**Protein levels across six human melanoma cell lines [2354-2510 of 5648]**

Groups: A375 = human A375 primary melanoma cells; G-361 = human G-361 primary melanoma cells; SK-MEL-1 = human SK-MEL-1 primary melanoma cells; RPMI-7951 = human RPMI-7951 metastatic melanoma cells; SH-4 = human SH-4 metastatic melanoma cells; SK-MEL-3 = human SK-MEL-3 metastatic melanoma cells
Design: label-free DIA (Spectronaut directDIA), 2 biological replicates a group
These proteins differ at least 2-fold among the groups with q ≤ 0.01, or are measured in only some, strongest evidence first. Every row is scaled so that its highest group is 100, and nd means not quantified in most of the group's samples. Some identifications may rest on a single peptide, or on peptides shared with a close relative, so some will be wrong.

| gene name | A375 | G-361 | SK-MEL-1 | RPMI-7951 | SH-4 | SK-MEL-3 |
| --- | --- | --- | --- | --- | --- | --- |
| SPIRE1 | 22 | 80 | 100 | 28 | 45 | 51 |
| EIF2B1 | 100 | 35 | 39 | 34 | 33 | 52 |
| SPTLC2 | 30 | 28 | 100 | 62 | 90 | 31 |
| SMIM1 | nd | 30 | 100 | 19 | 34 | 13 |
| RBPMS | 30 | 34 | 42 | 100 | 34 | 57 |
| SAMHD1 | 20 | 12 | 17 | 100 | 42 | 18 |
| DDX24 | 36 | 100 | 25 | 36 | 48 | 83 |
| SURF6 | 100 | 98 | 36 | 33 | 48 | 60 |
| HMCN1 | 100 | 39 | 23 | 48 | 63 | 30 |
| Mgu | 82 | 54 | 42 | 48 | 100 | 29 |
| CDCA2 | nd | 17 | 82 | 87 | 100 | 45 |
| CD44 | 32 | 26 | 36 | 100 | 42 | 69 |
| MGAT2 | 37 | 39 | 29 | 100 | 53 | 50 |
| DNAJC16 | 18 | 84 | 29 | 41 | 27 | 100 |
| SPTLC1 | 24 | 100 | 56 | 85 | 64 | 63 |
| COQ9 | 98 | 24 | 100 | 29 | 69 | 62 |
| ACSF3 | 100 | 40 | 30 | 37 | 74 | 34 |
| NOLC1 | 100 | 35 | 26 | 34 | 31 | 26 |
| CORO1C | 33 | 100 | 73 | 73 | 61 | 74 |
| TRAPPC9 | 48 | 40 | 100 | 40 | 79 | 31 |
| LSM14B | 40 | 27 | 100 | 63 | 54 | 87 |
| MYO1E | 100 | 56 | 87 | 85 | 42 | 32 |
| TRIM14 | 8 | 21 | 11 | 49 | 22 | 100 |
| BAIAP2L2 | 24 | 35 | 100 | 13 | 27 | 27 |
| TMEM184B | 17 | 76 | 72 | 49 | 61 | 100 |
| SRSF9 | 51 | 41 | 100 | 48 | 41 | 33 |
| ARAP1 | 43 | 100 | 62 | 31 | 84 | 55 |
| H1-3 | 89 | 63 | 48 | 99 | 100 | 28 |
| STX12 | 35 | 35 | 60 | 66 | 31 | 100 |
| ALS2 | 28 | 68 | 100 | 41 | 83 | 79 |
| SLC29A1 | 95 | 7 | 54 | 42 | 100 | 48 |
| MCCC1 | 41 | 69 | 42 | 30 | 46 | 100 |
| DDI2 | 84 | 100 | 45 | 29 | 43 | 54 |
| ITGA11 | 57 | 42 | 16 | 100 | 31 | 75 |
| HTRA2 | 52 | 100 | 30 | 49 | 34 | 43 |
| FAM76B | 99 | 25 | 100 | 64 | 50 | 49 |
| STXBP5 | 41 | 53 | 27 | 100 | 40 | 78 |
| NPC1 | 26 | 100 | 53 | 22 | 43 | 85 |
| DLG3 | 100 | 10 | nd | 26 | 23 | 21 |
| ACCS | 65 | 100 | nd | nd | 29 | 16 |
| TMEM120A | 17 | 66 | 81 | 46 | 70 | 100 |
| UPF3A | 100 | 8 | 37 | nd | 22 | 45 |
| SLC35C1 | 41 | 88 | 49 | 54 | 23 | 100 |
| UBE2J1 | 19 | 79 | 100 | 80 | 91 | 56 |
| TMED8 | 100 | 73 | 94 | 31 | 90 | 85 |
| SMC5 | 99 | 53 | 29 | 100 | 53 | 57 |
| SNX21 | 54 | 32 | 61 | 70 | 28 | 100 |
| MEGF9 | 19 | 42 | 28 | 41 | 100 | 42 |
| CNNM3 | 29 | 18 | 100 | 33 | 99 | 42 |
| ZFYVE21 | 28 | 96 | 34 | 100 | 76 | 68 |
| ZCCHC24 | 100 | 35 | 34 | 68 | 23 | 12 |
| KIFBP | 55 | 55 | 77 | 79 | 100 | 32 |
| AGPAT5 | 50 | 22 | 71 | 42 | 59 | 100 |
| STXBP6 | 15 | 29 | 100 | 83 | 70 | 21 |
| TIMM8B | 28 | 88 | 92 | 42 | 73 | 100 |
| ACOT9 | 59 | 29 | 47 | 95 | 57 | 100 |
| CD151 | 21 | 22 | 45 | 100 | 39 | 81 |
| ATP6V1E2 | 18 | 65 | 47 | 35 | 54 | 100 |
| CEBPE | 100 | 40 | 29 | 84 | 36 | 64 |
| CERT1 | 34 | 39 | 31 | 37 | 49 | 100 |
| MRRF | 42 | 100 | 47 | 33 | 88 | 62 |
| KYAT1 | 90 | 100 | 29 | 54 | 77 | 61 |
| CNOT6 | 25 | 19 | 59 | 27 | 100 | 59 |
| NCAPG | 56 | 62 | 74 | 100 | 92 | 32 |
| BRCA1 | 12 | 34 | 67 | 60 | 100 | 49 |
| PRKAA1 | 93 | 78 | 100 | 57 | 28 | 86 |
| PTPRD | 62 | 100 | 28 | 96 | 49 | 82 |
| TXNRD2 | 51 | 54 | 31 | 61 | 55 | 100 |
| IRF3 | 100 | 84 | 45 | 66 | 53 | 30 |
| SFXN4 | 47 | 55 | 46 | 17 | 100 | 34 |
| SERPINB8 | 80 | 86 | 100 | 66 | 32 | 36 |
| ATAT1 | 48 | 23 | 51 | 77 | 100 | 34 |
| AKR1C2 | 53 | 98 | 95 | 17 | 92 | 100 |
| NAP1L4 | 32 | 48 | 100 | 37 | 59 | 40 |
| SMARCA1 | 55 | 94 | 100 | 91 | 35 | 31 |
| MLKL | 100 | 43 | 34 | 54 | 38 | 23 |
| TMX2 | 17 | 54 | 54 | 52 | 48 | 100 |
| TBC1D13 | 83 | 100 | 29 | 37 | 56 | 40 |
| IFIT5 | 100 | 31 | 67 | 76 | 63 | 57 |
| CRTC1 | 100 | 40 | 22 | 38 | 40 | 26 |
| COQ5 | 78 | 30 | 100 | 34 | 52 | 60 |
| BCAP29 | 21 | 60 | 51 | 37 | 100 | 89 |
| NSFL1C | 48 | 63 | 31 | 82 | 72 | 100 |
| ATP11C | 84 | 94 | 91 | 99 | 100 | 18 |
| MTHFD1L | 67 | 68 | 32 | 100 | 38 | 99 |
| FRA10AC1 | 95 | 100 | 19 | 85 | 42 | 46 |
| HSCB | 42 | 33 | 52 | 47 | 22 | 100 |
| SCCPDH | 100 | 67 | 32 | 33 | 65 | 60 |
| FOXRED2 | 7 | 21 | 54 | 28 | 100 | 60 |
| PRKCA | 68 | 34 | 100 | 74 | 23 | 25 |
| RUNX3 | 31 | 100 | 71 | 33 | 50 | 68 |
| RNF114 | 32 | 35 | 52 | 60 | 28 | 100 |
| GCA | 33 | 70 | 100 | 38 | 83 | 41 |
| EEFSEC | 49 | 64 | 40 | 100 | 77 | 29 |
| SAP30 | 70 | 49 | 38 | 100 | 28 | 36 |
| CLIC1 | 33 | 63 | 100 | 59 | 80 | 42 |
| ZNF667 | 7 | nd | 52 | 84 | nd | 100 |
| NPEPPS | 51 | 58 | 100 | 34 | 71 | 54 |
| PPP1R13L | 41 | 11 | 39 | 100 | 29 | nd |
| APIP | 73 | 100 | 97 | 27 | 43 | 50 |
| GLG1 | 33 | 50 | 43 | 100 | 70 | 32 |
| SDF2L1 | 32 | 59 | 60 | 54 | 100 | 45 |
| TTC27 | 81 | 80 | 42 | 87 | 100 | 29 |
| C11orf54 | 100 | 61 | 87 | 38 | 31 | 56 |
| GPRIN3 | nd | nd | 100 | nd | 10 | nd |
| KIF22 | 39 | 28 | 77 | 100 | 86 | 57 |
| PITPNA | 77 | 37 | 42 | 33 | 49 | 100 |
| ATRX | 46 | 25 | 38 | 100 | 45 | 22 |
| RAB13 | 43 | 100 | 25 | 78 | 92 | 60 |
| KIF2C | 31 | 33 | 59 | 94 | 100 | 67 |
| GAK | 68 | 51 | 100 | 22 | 40 | 40 |
| MSTO1 | 100 | 96 | 34 | 38 | 64 | 70 |
| NHERF1 | 42 | 41 | 91 | 32 | 100 | 66 |
| STK32C | 19 | 10 | 100 | 42 | 41 | 14 |
| NCAPH2 | 26 | 53 | 100 | 61 | 41 | 59 |
| SCD5 | 15 | 65 | 78 | 70 | 100 | 73 |
| TAF1C | 93 | 100 | 37 | 34 | 24 | 72 |
| SLC25A24 | 41 | 38 | 24 | 100 | 25 | 62 |
| RPF2 | 91 | 100 | 40 | 44 | 30 | 63 |
| RPRD1B | 69 | 39 | 54 | 56 | 34 | 100 |
| MRM3 | 67 | 29 | 35 | 33 | 52 | 100 |
| RPIA | 55 | 72 | 28 | 58 | 100 | 51 |
| RAB33B | 22 | 46 | 49 | 100 | 52 | 54 |
| ABCB10 | 82 | 19 | 61 | 35 | 100 | 42 |
| ARHGEF1 | 100 | 83 | 36 | 44 | 38 | 34 |
| TMEM63A | 47 | 17 | 49 | 21 | 41 | 100 |
| PYGL | 33 | 54 | 13 | 100 | 15 | 98 |
| SMTN | 27 | 22 | 25 | 100 | 16 | 40 |
| FUBP3 | 100 | 75 | 32 | 68 | 51 | 43 |
| NR2F6 | 100 | 71 | 33 | 85 | 42 | 25 |
| SLC39A3 | 28 | 96 | 39 | 79 | 100 | 75 |
| IMPACT | 57 | 100 | 30 | 38 | 43 | 65 |
| VPS41 | 42 | 100 | 50 | 46 | 31 | 69 |
| FAM3A | 27 | 100 | 54 | 30 | 66 | 90 |
| ZER1 | 87 | 100 | 25 | 75 | 59 | 53 |
| MTHFS | 37 | 59 | 100 | 36 | 50 | 98 |
| PFKFB4 | 62 | 50 | 27 | 38 | 32 | 100 |
| KIAA1549 | 53 | 17 | nd | 100 | 57 | 25 |
| GPD1L | 100 | 64 | 98 | 33 | 51 | 60 |
| NCSTN | 24 | 56 | 46 | 25 | 64 | 100 |
| YRDC | 100 | 52 | 76 | 30 | 66 | 94 |
| CASTOR2 | 45 | 14 | 64 | 14 | 100 | 23 |
| PDP2 | 41 | 17 | 37 | 38 | 100 | 43 |
| FYTTD1 | 59 | 85 | 51 | 100 | 51 | 29 |
| VPS16 | 43 | 84 | 77 | 35 | 58 | 100 |
| ATG9A | 42 | 30 | 34 | 79 | 62 | 100 |
| TRMU | 30 | 60 | 100 | 23 | 54 | 62 |
| ADCY9 | 23 | 18 | 100 | 43 | 51 | 25 |
| COTL1 | 97 | 100 | 100 | 64 | 69 | 29 |
| GGH | 45 | 35 | 58 | 88 | 100 | 76 |
| UBR3 | 26 | 92 | 52 | 99 | 100 | 88 |
| CHM | 38 | 71 | 100 | 30 | 55 | 62 |
| UBE2G1 | 77 | 30 | 59 | 56 | 100 | 59 |
| HNRNPUL2 | 83 | 49 | 84 | 100 | 35 | 61 |
| PDCD2 | 97 | 58 | 72 | 100 | 32 | 68 |
| TM9SF4 | 30 | 63 | 60 | 76 | 57 | 100 |
| CCDC25 | 76 | 38 | 31 | 100 | 56 | 48 |